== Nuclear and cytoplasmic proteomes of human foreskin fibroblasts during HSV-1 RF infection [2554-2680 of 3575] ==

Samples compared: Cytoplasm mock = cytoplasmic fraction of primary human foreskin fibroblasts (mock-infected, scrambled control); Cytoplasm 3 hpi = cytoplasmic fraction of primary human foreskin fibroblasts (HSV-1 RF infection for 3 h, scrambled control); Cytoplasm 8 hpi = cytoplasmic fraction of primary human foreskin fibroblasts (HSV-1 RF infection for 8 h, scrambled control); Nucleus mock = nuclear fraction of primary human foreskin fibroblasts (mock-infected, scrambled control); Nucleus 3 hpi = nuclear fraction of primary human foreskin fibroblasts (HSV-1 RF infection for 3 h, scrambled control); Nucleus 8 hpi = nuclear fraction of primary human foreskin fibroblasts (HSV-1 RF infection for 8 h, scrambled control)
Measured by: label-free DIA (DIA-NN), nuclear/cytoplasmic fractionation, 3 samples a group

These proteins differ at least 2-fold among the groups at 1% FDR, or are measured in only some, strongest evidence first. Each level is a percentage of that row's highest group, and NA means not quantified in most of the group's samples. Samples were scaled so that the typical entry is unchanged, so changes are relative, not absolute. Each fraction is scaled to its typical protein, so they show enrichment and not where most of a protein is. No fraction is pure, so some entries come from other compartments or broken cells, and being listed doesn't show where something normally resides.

GPALPP motifs-containing protein 1 (GPALPP1): Cytoplasm mock = 22, Cytoplasm 3 hpi = 25, Cytoplasm 8 hpi = 27, Nucleus mock = 100, Nucleus 3 hpi = 100, Nucleus 8 hpi = NA; COP9 signalosome complex subunit 5 (COPS5): Cytoplasm mock = 95, Cytoplasm 3 hpi = 96, Cytoplasm 8 hpi = 100, Nucleus mock = 49, Nucleus 3 hpi = 36, Nucleus 8 hpi = 30; Bromodomain-containing protein 9 (BRD9): Cytoplasm mock = 25, Cytoplasm 3 hpi = NA, Cytoplasm 8 hpi = 14, Nucleus mock = 96, Nucleus 3 hpi = 91, Nucleus 8 hpi = 100; Lipid scramblase CLPTM1L (CLPTM1L): Cytoplasm mock = 93, Cytoplasm 3 hpi = 93, Cytoplasm 8 hpi = 100, Nucleus mock = 52, Nucleus 3 hpi = 52, Nucleus 8 hpi = 44; Peptidyl-prolyl cis-trans isomerase-like 3 (PPIL3): Cytoplasm mock = 41, Cytoplasm 3 hpi = 30, Cytoplasm 8 hpi = 38, Nucleus mock = 100, Nucleus 3 hpi = 74, Nucleus 8 hpi = 55; Cytoskeleton-associated protein 5 (CKAP5): Cytoplasm mock = 98, Cytoplasm 3 hpi = 100, Cytoplasm 8 hpi = 100, Nucleus mock = 52, Nucleus 3 hpi = 44, Nucleus 8 hpi = 51; Sorting nexin-9 (SNX9): Cytoplasm mock = 100, Cytoplasm 3 hpi = 95, Cytoplasm 8 hpi = 96, Nucleus mock = 47, Nucleus 3 hpi = 50, Nucleus 8 hpi = 53; Torsin-1B (TOR1B): Cytoplasm mock = 100, Cytoplasm 3 hpi = 82, Cytoplasm 8 hpi = 92, Nucleus mock = 35, Nucleus 3 hpi = 12, Nucleus 8 hpi = NA; Leucine-rich repeat and WD repeat-containing protein 1 (LRWD1): Cytoplasm mock = 50, Cytoplasm 3 hpi = 31, Cytoplasm 8 hpi = 45, Nucleus mock = 100, Nucleus 3 hpi = 99, Nucleus 8 hpi = 79; Serine/arginine-rich splicing factor 2 (SRSF2): Cytoplasm mock = 34, Cytoplasm 3 hpi = 41, Cytoplasm 8 hpi = 39, Nucleus mock = 70, Nucleus 3 hpi = 100, Nucleus 8 hpi = 60; Xylosyl- and glucuronyltransferase LARGE1 (LARGE1): Cytoplasm mock = NA, Cytoplasm 3 hpi = NA, Cytoplasm 8 hpi = 100, Nucleus mock = 40, Nucleus 3 hpi = 36, Nucleus 8 hpi = 34; Exocyst complex component 7 (EXOC7): Cytoplasm mock = 100, Cytoplasm 3 hpi = 100, Cytoplasm 8 hpi = 92, Nucleus mock = 37, Nucleus 3 hpi = NA, Nucleus 8 hpi = NA; Collagen alpha-5(VI) chain (COL6A5): Cytoplasm mock = 37, Cytoplasm 3 hpi = NA, Cytoplasm 8 hpi = NA, Nucleus mock = 100, Nucleus 3 hpi = 31, Nucleus 8 hpi = NA; Ribonuclease P protein subunit p25-like protein (RPP25L): Cytoplasm mock = 37, Cytoplasm 3 hpi = 30, Cytoplasm 8 hpi = 41, Nucleus mock = 100, Nucleus 3 hpi = 89, Nucleus 8 hpi = 47; RNA cytosine C(5)-methyltransferase NSUN2 (NSUN2): Cytoplasm mock = 91, Cytoplasm 3 hpi = 89, Cytoplasm 8 hpi = 100, Nucleus mock = 32, Nucleus 3 hpi = 39, Nucleus 8 hpi = 47; Gamma-aminobutyric acid receptor-associated protein-like 2 (GABARAPL2): Cytoplasm mock = 100, Cytoplasm 3 hpi = 81, Cytoplasm 8 hpi = 73, Nucleus mock = 44, Nucleus 3 hpi = 41, Nucleus 8 hpi = 36; Large ribosomal subunit protein uL2 (RPL8): Cytoplasm mock = 79, Cytoplasm 3 hpi = 76, Cytoplasm 8 hpi = 100, Nucleus mock = 44, Nucleus 3 hpi = 36, Nucleus 8 hpi = 52; Ribosome-recycling factor, mitochondrial (MRRF): Cytoplasm mock = 100, Cytoplasm 3 hpi = 96, Cytoplasm 8 hpi = 90, Nucleus mock = 42, Nucleus 3 hpi = 29, Nucleus 8 hpi = 18; DNA-directed RNA polymerase II subunit RPB11-a (POLR2J/POLR2J2/POLR2J3): Cytoplasm mock = 19, Cytoplasm 3 hpi = NA, Cytoplasm 8 hpi = NA, Nucleus mock = 100, Nucleus 3 hpi = 84, Nucleus 8 hpi = 92; Chromatin-remodeling ATPase INO80 (INO80): Cytoplasm mock = 39, Cytoplasm 3 hpi = NA, Cytoplasm 8 hpi = NA, Nucleus mock = 100, Nucleus 3 hpi = 99, Nucleus 8 hpi = 76; Aldo-keto reductase family 1 member C3 (AKR1C3): Cytoplasm mock = 100, Cytoplasm 3 hpi = 96, Cytoplasm 8 hpi = 99, Nucleus mock = 23, Nucleus 3 hpi = NA, Nucleus 8 hpi = NA; RNA-binding protein 39 (RBM39): Cytoplasm mock = 48, Cytoplasm 3 hpi = 53, Cytoplasm 8 hpi = 57, Nucleus mock = 100, Nucleus 3 hpi = 86, Nucleus 8 hpi = 85; Serine/threonine-protein phosphatase 2A catalytic subunit beta isoform (PPP2CB/PPP2CA): Cytoplasm mock = 93, Cytoplasm 3 hpi = 100, Cytoplasm 8 hpi = 99, Nucleus mock = 49, Nucleus 3 hpi = 57, Nucleus 8 hpi = 47; CAP-Gly domain-containing linker protein 1 (CLIP1): Cytoplasm mock = 92, Cytoplasm 3 hpi = 100, Cytoplasm 8 hpi = 94, Nucleus mock = 35, Nucleus 3 hpi = 37, Nucleus 8 hpi = 45; Laminin subunit beta-2 (LAMB2): Cytoplasm mock = 100, Cytoplasm 3 hpi = 69, Cytoplasm 8 hpi = 33, Nucleus mock = 35, Nucleus 3 hpi = 15, Nucleus 8 hpi = NA; Inositol 1,4,5-trisphosphate receptor-interacting protein-like 2 (ITPRIPL2): Cytoplasm mock = 49, Cytoplasm 3 hpi = 47, Cytoplasm 8 hpi = 37, Nucleus mock = 100, Nucleus 3 hpi = 86, Nucleus 8 hpi = 86; Ferritin light chain (FTL): Cytoplasm mock = 94, Cytoplasm 3 hpi = 97, Cytoplasm 8 hpi = 100, Nucleus mock = 75, Nucleus 3 hpi = 42, Nucleus 8 hpi = 46.
Ubiquitin-ribosomal protein eS31 fusion protein (RPS27A/UBA52): Cytoplasm mock = 26, Cytoplasm 3 hpi = 16, Cytoplasm 8 hpi = 34, Nucleus mock = 90, Nucleus 3 hpi = 100, Nucleus 8 hpi = 75; Cyclin-dependent kinase 1 (CDK1): Cytoplasm mock = 90, Cytoplasm 3 hpi = 100, Cytoplasm 8 hpi = 82, Nucleus mock = NA, Nucleus 3 hpi = NA, Nucleus 8 hpi = 32; Golgi-resident adenosine 3',5'-bisphosphate 3'-phosphatase (BPNT2): Cytoplasm mock = 89, Cytoplasm 3 hpi = 100, Cytoplasm 8 hpi = 89, Nucleus mock = 48, Nucleus 3 hpi = 31, Nucleus 8 hpi = 40; CCAAT/enhancer-binding protein delta (CEBPD): Cytoplasm mock = 33, Cytoplasm 3 hpi = 37, Cytoplasm 8 hpi = 40, Nucleus mock = 39, Nucleus 3 hpi = 53, Nucleus 8 hpi = 100; Zinc finger protein 830 (ZNF830): Cytoplasm mock = 100, Cytoplasm 3 hpi = NA, Cytoplasm 8 hpi = 31, Nucleus mock = 14, Nucleus 3 hpi = NA, Nucleus 8 hpi = 21; Methylmalonate-semialdehyde/malonate-semialdehyde dehydrogenase [acylating], mitochondrial (ALDH6A1): Cytoplasm mock = 100, Cytoplasm 3 hpi = 97, Cytoplasm 8 hpi = 95, Nucleus mock = NA, Nucleus 3 hpi = NA, Nucleus 8 hpi = 25; Signal recognition particle receptor subunit alpha (SRPRA): Cytoplasm mock = 91, Cytoplasm 3 hpi = 89, Cytoplasm 8 hpi = 100, Nucleus mock = 44, Nucleus 3 hpi = 43, Nucleus 8 hpi = 58; Anaphase-promoting complex subunit 10 (ANAPC10): Cytoplasm mock = NA, Cytoplasm 3 hpi = 26, Cytoplasm 8 hpi = 27, Nucleus mock = 84, Nucleus 3 hpi = 100, Nucleus 8 hpi = 98; Ubiquitin carboxyl-terminal hydrolase isozyme L5 (UCHL5): Cytoplasm mock = 46, Cytoplasm 3 hpi = 50, Cytoplasm 8 hpi = 48, Nucleus mock = 86, Nucleus 3 hpi = 100, Nucleus 8 hpi = 54; Large ribosomal subunit protein uL16 (RPL10): Cytoplasm mock = 100, Cytoplasm 3 hpi = 69, Cytoplasm 8 hpi = 93, Nucleus mock = 40, Nucleus 3 hpi = 38, Nucleus 8 hpi = 66; Double-stranded RNA-binding protein Staufen homolog 2 (STAU2): Cytoplasm mock = 51, Cytoplasm 3 hpi = 40, Cytoplasm 8 hpi = 34, Nucleus mock = 100, Nucleus 3 hpi = NA, Nucleus 8 hpi = 81; Proline-rich protein 12 (PRR12): Cytoplasm mock = 26, Cytoplasm 3 hpi = NA, Cytoplasm 8 hpi = NA, Nucleus mock = 100, Nucleus 3 hpi = 97, Nucleus 8 hpi = NA; Large ribosomal subunit protein bL19m (MRPL19): Cytoplasm mock = 100, Cytoplasm 3 hpi = 93, Cytoplasm 8 hpi = 99, Nucleus mock = 33, Nucleus 3 hpi = 38, Nucleus 8 hpi = NA; Adenylate cyclase type 9 (ADCY9): Cytoplasm mock = 70, Cytoplasm 3 hpi = 75, Cytoplasm 8 hpi = 100, Nucleus mock = 28, Nucleus 3 hpi = NA, Nucleus 8 hpi = NA; Probable ribosome biogenesis protein RLP24 (RSL24D1): Cytoplasm mock = NA, Cytoplasm 3 hpi = NA, Cytoplasm 8 hpi = 14, Nucleus mock = 82, Nucleus 3 hpi = 100, Nucleus 8 hpi = 68; Transmembrane 9 superfamily member 2 (TM9SF2): Cytoplasm mock = 100, Cytoplasm 3 hpi = 91, Cytoplasm 8 hpi = 96, Nucleus mock = 72, Nucleus 3 hpi = 46, Nucleus 8 hpi = 45; Small ribosomal subunit protein uS14 (RPS29): Cytoplasm mock = 74, Cytoplasm 3 hpi = 32, Cytoplasm 8 hpi = 100, Nucleus mock = 21, Nucleus 3 hpi = 20, Nucleus 8 hpi = 28; ATP-dependent DNA/RNA helicase DHX36 (DHX36): Cytoplasm mock = 97, Cytoplasm 3 hpi = 100, Cytoplasm 8 hpi = 92, Nucleus mock = 40, Nucleus 3 hpi = 32, Nucleus 8 hpi = 47; Macoilin (MACO1): Cytoplasm mock = 46, Cytoplasm 3 hpi = 22, Cytoplasm 8 hpi = 38, Nucleus mock = 100, Nucleus 3 hpi = NA, Nucleus 8 hpi = NA; Mitochondrial Rho GTPase 2 (RHOT2): Cytoplasm mock = 48, Cytoplasm 3 hpi = 49, Cytoplasm 8 hpi = 54, Nucleus mock = 97, Nucleus 3 hpi = 100, Nucleus 8 hpi = 97; GDH/6PGL endoplasmic bifunctional protein (H6PD): Cytoplasm mock = 94, Cytoplasm 3 hpi = 94, Cytoplasm 8 hpi = 100, Nucleus mock = 22, Nucleus 3 hpi = NA, Nucleus 8 hpi = NA; Charged multivesicular body protein 1a (CHMP1A): Cytoplasm mock = 76, Cytoplasm 3 hpi = 77, Cytoplasm 8 hpi = 66, Nucleus mock = 48, Nucleus 3 hpi = 37, Nucleus 8 hpi = 100; Zinc finger protein 281 (ZNF281): Cytoplasm mock = 47, Cytoplasm 3 hpi = 38, Cytoplasm 8 hpi = 30, Nucleus mock = 47, Nucleus 3 hpi = 82, Nucleus 8 hpi = 100; SPATS2-like protein (SPATS2L): Cytoplasm mock = 54, Cytoplasm 3 hpi = 54, Cytoplasm 8 hpi = 48, Nucleus mock = 64, Nucleus 3 hpi = 95, Nucleus 8 hpi = 100; Proteasome subunit beta type-5 (PSMB5): Cytoplasm mock = 59, Cytoplasm 3 hpi = 53, Cytoplasm 8 hpi = 69, Nucleus mock = 84, Nucleus 3 hpi = 100, Nucleus 8 hpi = 39; Protein YIF1B (YIF1B): Cytoplasm mock = 84, Cytoplasm 3 hpi = 87, Cytoplasm 8 hpi = 100, Nucleus mock = 34, Nucleus 3 hpi = 31, Nucleus 8 hpi = 40; Epidermal growth factor receptor substrate 15 (EPS15): Cytoplasm mock = 82, Cytoplasm 3 hpi = 100, Cytoplasm 8 hpi = 90, Nucleus mock = 36, Nucleus 3 hpi = 39, Nucleus 8 hpi = 51.
Ribosomal protein eL42-like (RPL36AL): Cytoplasm mock = 84, Cytoplasm 3 hpi = 70, Cytoplasm 8 hpi = 100, Nucleus mock = 37, Nucleus 3 hpi = 26, Nucleus 8 hpi = 37; Golgin subfamily B member 1 (GOLGB1): Cytoplasm mock = 46, Cytoplasm 3 hpi = 48, Cytoplasm 8 hpi = 48, Nucleus mock = 100, Nucleus 3 hpi = 87, Nucleus 8 hpi = 94; Serine/arginine-rich splicing factor 5 (SRSF5): Cytoplasm mock = 39, Cytoplasm 3 hpi = 40, Cytoplasm 8 hpi = 41, Nucleus mock = 100, Nucleus 3 hpi = 80, Nucleus 8 hpi = 94; Multiple myeloma tumor-associated protein 2 (MMTAG2): Cytoplasm mock = 33, Cytoplasm 3 hpi = 37, Cytoplasm 8 hpi = 43, Nucleus mock = 100, Nucleus 3 hpi = 90, Nucleus 8 hpi = NA; Eukaryotic translation initiation factor 3 subunit G (EIF3G): Cytoplasm mock = 80, Cytoplasm 3 hpi = 100, Cytoplasm 8 hpi = 74, Nucleus mock = 54, Nucleus 3 hpi = 28, Nucleus 8 hpi = 63; Ubiquitin-conjugating enzyme E2 G2 (UBE2G2): Cytoplasm mock = 34, Cytoplasm 3 hpi = 27, Cytoplasm 8 hpi = 29, Nucleus mock = 94, Nucleus 3 hpi = NA, Nucleus 8 hpi = 100; Nuclease EXOG, mitochondrial (EXOG): Cytoplasm mock = 41, Cytoplasm 3 hpi = 46, Cytoplasm 8 hpi = 42, Nucleus mock = 72, Nucleus 3 hpi = 83, Nucleus 8 hpi = 100; Large ribosomal subunit protein uL23m (MRPL23): Cytoplasm mock = 90, Cytoplasm 3 hpi = 91, Cytoplasm 8 hpi = 100, Nucleus mock = 37, Nucleus 3 hpi = NA, Nucleus 8 hpi = 41; LHFPL tetraspan subfamily member 2 protein (LHFPL2): Cytoplasm mock = 38, Cytoplasm 3 hpi = 41, Cytoplasm 8 hpi = 50, Nucleus mock = 81, Nucleus 3 hpi = 100, Nucleus 8 hpi = 76; Calcium-independent phospholipase A2-gamma (PNPLA8): Cytoplasm mock = 39, Cytoplasm 3 hpi = 30, Cytoplasm 8 hpi = 53, Nucleus mock = 55, Nucleus 3 hpi = 64, Nucleus 8 hpi = 100; G-rich sequence factor 1 (GRSF1): Cytoplasm mock = 60, Cytoplasm 3 hpi = 55, Cytoplasm 8 hpi = 54, Nucleus mock = 100, Nucleus 3 hpi = 72, Nucleus 8 hpi = 33; DNA mismatch repair protein Msh3 (MSH3): Cytoplasm mock = 23, Cytoplasm 3 hpi = 24, Cytoplasm 8 hpi = 26, Nucleus mock = NA, Nucleus 3 hpi = NA, Nucleus 8 hpi = 100; Antiviral innate immune response receptor RIG-I (RIGI): Cytoplasm mock = 16, Cytoplasm 3 hpi = 32, Cytoplasm 8 hpi = 60, Nucleus mock = 60, Nucleus 3 hpi = 100, Nucleus 8 hpi = 27; AH receptor-interacting protein (AIP): Cytoplasm mock = 100, Cytoplasm 3 hpi = 94, Cytoplasm 8 hpi = 97, Nucleus mock = 22, Nucleus 3 hpi = 51, Nucleus 8 hpi = 45; Proteasome activator complex subunit 4 (PSME4): Cytoplasm mock = 85, Cytoplasm 3 hpi = 86, Cytoplasm 8 hpi = 100, Nucleus mock = 88, Nucleus 3 hpi = 96, Nucleus 8 hpi = 42; NAD(P) transhydrogenase, mitochondrial (NNT): Cytoplasm mock = 95, Cytoplasm 3 hpi = 95, Cytoplasm 8 hpi = 100, Nucleus mock = 53, Nucleus 3 hpi = 43, Nucleus 8 hpi = 61; PHD finger protein 14 (PHF14): Cytoplasm mock = NA, Cytoplasm 3 hpi = NA, Cytoplasm 8 hpi = NA, Nucleus mock = 100, Nucleus 3 hpi = 94, Nucleus 8 hpi = 52; Transmembrane protein 9B (TMEM9B): Cytoplasm mock = 37, Cytoplasm 3 hpi = 33, Cytoplasm 8 hpi = 35, Nucleus mock = 81, Nucleus 3 hpi = 100, Nucleus 8 hpi = 69; Protein ITPRID2 (ITPRID2): Cytoplasm mock = 38, Cytoplasm 3 hpi = 38, Cytoplasm 8 hpi = 49, Nucleus mock = 100, Nucleus 3 hpi = 86, Nucleus 8 hpi = 92; Target of EGR1 protein 1 (TOE1): Cytoplasm mock = 37, Cytoplasm 3 hpi = 43, Cytoplasm 8 hpi = 54, Nucleus mock = 100, Nucleus 3 hpi = 77, Nucleus 8 hpi = NA; Glutaminyl-peptide cyclotransferase-like protein (QPCTL): Cytoplasm mock = 50, Cytoplasm 3 hpi = 50, Cytoplasm 8 hpi = 48, Nucleus mock = 91, Nucleus 3 hpi = 77, Nucleus 8 hpi = 100; Large ribosomal subunit protein uL14 (RPL23): Cytoplasm mock = 47, Cytoplasm 3 hpi = 46, Cytoplasm 8 hpi = 50, Nucleus mock = 77, Nucleus 3 hpi = 77, Nucleus 8 hpi = 100; LETM1 domain-containing protein 1 (LETMD1): Cytoplasm mock = 28, Cytoplasm 3 hpi = 27, Cytoplasm 8 hpi = NA, Nucleus mock = 68, Nucleus 3 hpi = 100, Nucleus 8 hpi = 75; Tripartite motif-containing protein 14 (TRIM14): Cytoplasm mock = NA, Cytoplasm 3 hpi = 35, Cytoplasm 8 hpi = 22, Nucleus mock = NA, Nucleus 3 hpi = NA, Nucleus 8 hpi = 100; 45 kDa calcium-binding protein (SDF4): Cytoplasm mock = 48, Cytoplasm 3 hpi = 37, Cytoplasm 8 hpi = 22, Nucleus mock = 100, Nucleus 3 hpi = NA, Nucleus 8 hpi = NA; Serine/threonine-protein kinase PLK1 (PLK1): Cytoplasm mock = 29, Cytoplasm 3 hpi = NA, Cytoplasm 8 hpi = 67, Nucleus mock = 68, Nucleus 3 hpi = 100, Nucleus 8 hpi = 72; GTPase NRas (NRAS/HRAS): Cytoplasm mock = 100, Cytoplasm 3 hpi = 62, Cytoplasm 8 hpi = 85, Nucleus mock = 38, Nucleus 3 hpi = 45, Nucleus 8 hpi = NA.
TBC1 domain family member 17 (TBC1D17): Cytoplasm mock = 92, Cytoplasm 3 hpi = 100, Cytoplasm 8 hpi = 86, Nucleus mock = 48, Nucleus 3 hpi = 44, Nucleus 8 hpi = 31; Bcl-2 homologous antagonist/killer (BAK1): Cytoplasm mock = 30, Cytoplasm 3 hpi = 32, Cytoplasm 8 hpi = 34, Nucleus mock = 50, Nucleus 3 hpi = 85, Nucleus 8 hpi = 100; Very-long-chain enoyl-CoA reductase (TECR): Cytoplasm mock = 51, Cytoplasm 3 hpi = 41, Cytoplasm 8 hpi = 50, Nucleus mock = 97, Nucleus 3 hpi = 64, Nucleus 8 hpi = 100; Small ribosomal subunit protein mS40 (MRPS18B): Cytoplasm mock = 97, Cytoplasm 3 hpi = 100, Cytoplasm 8 hpi = 88, Nucleus mock = 19, Nucleus 3 hpi = NA, Nucleus 8 hpi = NA; RNA-binding motif, single-stranded-interacting protein 1 (RBMS1): Cytoplasm mock = 55, Cytoplasm 3 hpi = 56, Cytoplasm 8 hpi = 40, Nucleus mock = 100, Nucleus 3 hpi = 97, Nucleus 8 hpi = 100; Ubiquitin-conjugating enzyme E2 S (UBE2S): Cytoplasm mock = 41, Cytoplasm 3 hpi = 36, Cytoplasm 8 hpi = 100, Nucleus mock = NA, Nucleus 3 hpi = NA, Nucleus 8 hpi = NA; Uncharacterized protein C19orf47 (C19orf47): Cytoplasm mock = NA, Cytoplasm 3 hpi = NA, Cytoplasm 8 hpi = NA, Nucleus mock = 100, Nucleus 3 hpi = 99, Nucleus 8 hpi = 50; Progranulin (GRN): Cytoplasm mock = 85, Cytoplasm 3 hpi = 66, Cytoplasm 8 hpi = 24, Nucleus mock = 100, Nucleus 3 hpi = 84, Nucleus 8 hpi = NA; Sulfhydryl oxidase 1 (QSOX1): Cytoplasm mock = 86, Cytoplasm 3 hpi = 59, Cytoplasm 8 hpi = NA, Nucleus mock = 100, Nucleus 3 hpi = 46, Nucleus 8 hpi = 28; DnaJ homolog subfamily C member 7 (DNAJC7): Cytoplasm mock = 100, Cytoplasm 3 hpi = 98, Cytoplasm 8 hpi = 81, Nucleus mock = 29, Nucleus 3 hpi = 27, Nucleus 8 hpi = 44; Ras-related protein Rab-8B (RAB8B): Cytoplasm mock = 100, Cytoplasm 3 hpi = 80, Cytoplasm 8 hpi = 98, Nucleus mock = 37, Nucleus 3 hpi = 35, Nucleus 8 hpi = NA; Basement membrane-specific heparan sulfate proteoglycan core protein (HSPG2): Cytoplasm mock = 42, Cytoplasm 3 hpi = 24, Cytoplasm 8 hpi = 37, Nucleus mock = 100, Nucleus 3 hpi = 61, Nucleus 8 hpi = 57; OTU domain-containing protein 4 (OTUD4): Cytoplasm mock = 96, Cytoplasm 3 hpi = 94, Cytoplasm 8 hpi = 100, Nucleus mock = 53, Nucleus 3 hpi = 44, Nucleus 8 hpi = NA; Stromal interaction molecule 1 (STIM1): Cytoplasm mock = 90, Cytoplasm 3 hpi = 100, Cytoplasm 8 hpi = 95, Nucleus mock = 42, Nucleus 3 hpi = 48, Nucleus 8 hpi = 47; Protein eva-1 homolog A (EVA1A): Cytoplasm mock = 35, Cytoplasm 3 hpi = 32, Cytoplasm 8 hpi = 30, Nucleus mock = 100, Nucleus 3 hpi = 67, Nucleus 8 hpi = 91; Chloride channel CLIC-like protein 1 (CLCC1): Cytoplasm mock = 87, Cytoplasm 3 hpi = 100, Cytoplasm 8 hpi = 89, Nucleus mock = NA, Nucleus 3 hpi = 36, Nucleus 8 hpi = NA; Lon protease homolog 2, peroxisomal (LONP2): Cytoplasm mock = 51, Cytoplasm 3 hpi = 50, Cytoplasm 8 hpi = 27, Nucleus mock = 100, Nucleus 3 hpi = 40, Nucleus 8 hpi = NA; Complex I assembly factor ACAD9, mitochondrial (ACAD9): Cytoplasm mock = 100, Cytoplasm 3 hpi = 97, Cytoplasm 8 hpi = 99, Nucleus mock = 48, Nucleus 3 hpi = 45, Nucleus 8 hpi = 50; A-kinase anchor protein 9 (AKAP9): Cytoplasm mock = 47, Cytoplasm 3 hpi = 25, Cytoplasm 8 hpi = 29, Nucleus mock = 100, Nucleus 3 hpi = 98, Nucleus 8 hpi = 51; Endoplasmic reticulum lectin 1 (ERLEC1): Cytoplasm mock = 96, Cytoplasm 3 hpi = 100, Cytoplasm 8 hpi = 98, Nucleus mock = 30, Nucleus 3 hpi = 31, Nucleus 8 hpi = 35; Integrator complex subunit 12 (INTS12): Cytoplasm mock = NA, Cytoplasm 3 hpi = NA, Cytoplasm 8 hpi = NA, Nucleus mock = 100, Nucleus 3 hpi = 91, Nucleus 8 hpi = 49; E3 ubiquitin-protein ligase RAD18 (RAD18): Cytoplasm mock = NA, Cytoplasm 3 hpi = 19, Cytoplasm 8 hpi = NA, Nucleus mock = 100, Nucleus 3 hpi = NA, Nucleus 8 hpi = NA; Protein IWS1 homolog (IWS1): Cytoplasm mock = 40, Cytoplasm 3 hpi = 39, Cytoplasm 8 hpi = 38, Nucleus mock = 65, Nucleus 3 hpi = 55, Nucleus 8 hpi = 100; AP-1 complex subunit sigma-2 (AP1S2): Cytoplasm mock = 76, Cytoplasm 3 hpi = 77, Cytoplasm 8 hpi = 100, Nucleus mock = 45, Nucleus 3 hpi = 39, Nucleus 8 hpi = 64; Phospholipid-transporting ATPase ID (ATP8B2): Cytoplasm mock = 62, Cytoplasm 3 hpi = 30, Cytoplasm 8 hpi = 39, Nucleus mock = 100, Nucleus 3 hpi = 98, Nucleus 8 hpi = 96; Very-long-chain (3R)-3-hydroxyacyl-CoA dehydratase 2 (HACD2): Cytoplasm mock = 35, Cytoplasm 3 hpi = 38, Cytoplasm 8 hpi = 45, Nucleus mock = 54, Nucleus 3 hpi = 84, Nucleus 8 hpi = 100; Paired mesoderm homeobox protein 1 (PRRX1): Cytoplasm mock = 100, Cytoplasm 3 hpi = 78, Cytoplasm 8 hpi = 45, Nucleus mock = 54, Nucleus 3 hpi = 42, Nucleus 8 hpi = NA.
YEATS domain-containing protein 4 (YEATS4): Cytoplasm mock = NA, Cytoplasm 3 hpi = NA, Cytoplasm 8 hpi = NA, Nucleus mock = 92, Nucleus 3 hpi = 100, Nucleus 8 hpi = 27; S-phase kinase-associated protein 1 (SKP1): Cytoplasm mock = 87, Cytoplasm 3 hpi = 100, Cytoplasm 8 hpi = 79, Nucleus mock = 54, Nucleus 3 hpi = 55, Nucleus 8 hpi = 39; Serine/threonine-protein kinase A-Raf (ARAF): Cytoplasm mock = 91, Cytoplasm 3 hpi = 91, Cytoplasm 8 hpi = 100, Nucleus mock = 37, Nucleus 3 hpi = 38, Nucleus 8 hpi = 40; SHC-transforming protein 1 (SHC1): Cytoplasm mock = 89, Cytoplasm 3 hpi = 100, Cytoplasm 8 hpi = 78, Nucleus mock = 20, Nucleus 3 hpi = 38, Nucleus 8 hpi = NA; Golgi SNAP receptor complex member 1 (GOSR1): Cytoplasm mock = 47, Cytoplasm 3 hpi = 43, Cytoplasm 8 hpi = 56, Nucleus mock = 98, Nucleus 3 hpi = 100, Nucleus 8 hpi = 74; Gamma-glutamylcyclotransferase (GGCT): Cytoplasm mock = 86, Cytoplasm 3 hpi = 100, Cytoplasm 8 hpi = 86, Nucleus mock = 33, Nucleus 3 hpi = NA, Nucleus 8 hpi = NA; Inositol 1,4,5-trisphosphate-gated calcium channel ITPR3 (ITPR3): Cytoplasm mock = 52, Cytoplasm 3 hpi = 47, Cytoplasm 8 hpi = 51, Nucleus mock = 100, Nucleus 3 hpi = 86, Nucleus 8 hpi = 92; Ganglioside-induced differentiation-associated protein 1 (GDAP1): Cytoplasm mock = 32, Cytoplasm 3 hpi = 30, Cytoplasm 8 hpi = 40, Nucleus mock = 75, Nucleus 3 hpi = 96, Nucleus 8 hpi = 100; Mitochondrial import receptor subunit TOM40B (TOMM40L): Cytoplasm mock = NA, Cytoplasm 3 hpi = NA, Cytoplasm 8 hpi = 20, Nucleus mock = 46, Nucleus 3 hpi = 61, Nucleus 8 hpi = 100; Ribose-phosphate pyrophosphokinase 2 (PRPS2/PRPS1): Cytoplasm mock = 92, Cytoplasm 3 hpi = 100, Cytoplasm 8 hpi = 93, Nucleus mock = 18, Nucleus 3 hpi = 72, Nucleus 8 hpi = 19; Ankyrin repeat and LEM domain-containing protein 2 (ANKLE2): Cytoplasm mock = 92, Cytoplasm 3 hpi = 100, Cytoplasm 8 hpi = 100, Nucleus mock = 41, Nucleus 3 hpi = NA, Nucleus 8 hpi = NA; 1-phosphatidylinositol 4,5-bisphosphate phosphodiesterase beta-3 (PLCB3): Cytoplasm mock = 90, Cytoplasm 3 hpi = 96, Cytoplasm 8 hpi = 100, Nucleus mock = 33, Nucleus 3 hpi = NA, Nucleus 8 hpi = NA; Mitochondrial amidoxime reducing component 2 (MTARC2): Cytoplasm mock = 26, Cytoplasm 3 hpi = NA, Cytoplasm 8 hpi = 77, Nucleus mock = 93, Nucleus 3 hpi = 100, Nucleus 8 hpi = 90; Aldehyde dehydrogenase family 3 member B1 (ALDH3B1): Cytoplasm mock = 53, Cytoplasm 3 hpi = 41, Cytoplasm 8 hpi = 39, Nucleus mock = 100, Nucleus 3 hpi = 82, Nucleus 8 hpi = 73; Alpha-mannosidase 2x (MAN2A2): Cytoplasm mock = 18, Cytoplasm 3 hpi = 27, Cytoplasm 8 hpi = 84, Nucleus mock = 96, Nucleus 3 hpi = 89, Nucleus 8 hpi = 100; Coiled-coil domain-containing protein 50 (CCDC50): Cytoplasm mock = 58, Cytoplasm 3 hpi = 47, Cytoplasm 8 hpi = 49, Nucleus mock = 31, Nucleus 3 hpi = 33, Nucleus 8 hpi = 100; Zinc finger C3H1 domain-containing protein (ZFC3H1): Cytoplasm mock = NA, Cytoplasm 3 hpi = NA, Cytoplasm 8 hpi = NA, Nucleus mock = 89, Nucleus 3 hpi = 100, Nucleus 8 hpi = 39; F-box only protein 7 (FBXO7): Cytoplasm mock = 100, Cytoplasm 3 hpi = 91, Cytoplasm 8 hpi = 86, Nucleus mock = NA, Nucleus 3 hpi = NA, Nucleus 8 hpi = 38; Dolichyl-diphosphooligosaccharide--protein glycosyltransferase subunit 1 (RPN1): Cytoplasm mock = 92, Cytoplasm 3 hpi = 100, Cytoplasm 8 hpi = 98, Nucleus mock = 59, Nucleus 3 hpi = 47, Nucleus 8 hpi = 58.